Polar metabolites (positive-mode HILIC) in human left ventricle from donors and patients with ischaemic or dilated cardiomyopathy, by sex

Left ventricular myocardium was taken from hearts explanted at transplantation from patients with end-stage heart failure, and from donor hearts that were procured but not used for transplantation; all samples were snap-frozen in the operating theatre. Ischaemic cardiomyopathy is heart failure caused by coronary artery disease and infarction, while dilated cardiomyopathy is ventricular enlargement with poor contraction that is not explained by ischaemia. Polar metabolites such as amino acids, nucleosides, acylcarnitines and amines were measured by targeted multiple-reaction-monitoring LC-MS, and each sex is shown separately.

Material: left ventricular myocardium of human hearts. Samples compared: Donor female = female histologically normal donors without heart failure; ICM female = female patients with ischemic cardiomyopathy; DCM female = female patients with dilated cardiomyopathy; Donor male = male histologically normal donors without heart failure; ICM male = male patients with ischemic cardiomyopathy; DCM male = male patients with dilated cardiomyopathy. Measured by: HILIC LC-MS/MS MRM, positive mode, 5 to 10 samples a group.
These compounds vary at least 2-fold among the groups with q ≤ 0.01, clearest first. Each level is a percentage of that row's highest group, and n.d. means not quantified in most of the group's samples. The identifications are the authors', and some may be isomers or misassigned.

molecule	Donor female	ICM female	DCM female	Donor male	ICM male	DCM male
CAR 5:0	100	6	5	45	5	5
Cytidine	12	38	45	10	100	50
Cytosine	15	43	53	12	100	50
2'-Deoxycytidine	14	50	55	19	100	50
Ornithine	40	39	47	25	100	86
Cystamine	24	39	100	17	65	95
Adenosine	26	100	65	23	89	68
Serotonin	34	68	55	25	100	61
Citrulline	37	80	57	21	100	69
α-Keto-δ-(NG,NG-dimethylguanidino)valeric acid	43	25	50	16	39	100
Cysteamine	20	37	43	20	100	43
Tryptophan	68	68	61	34	100	91
Arginine	68	88	61	37	100	78
Thyroxine	47	100	69	34	85	75
Methionine	100	39	34	60	60	40
Carnosine	74	100	64	28	89	60
Valine	45	82	78	46	100	75

The short-chain acylcarnitine CAR 5:0 (2-methylbutyrylcarnitine) is highest in donor hearts of both sexes and falls to a ninth or less in failing hearts, in keeping with altered fatty-acid and branched-chain substrate handling. Cytidine, cytosine, 2'-deoxycytidine, cysteamine and ornithine all peak in male ischaemic hearts, and thyroxine is higher in both ischaemic groups than in donors. Donor and failing hearts differ in more than disease (brain death, pre-transplant medication, surgical handling), and the failing groups contain more men.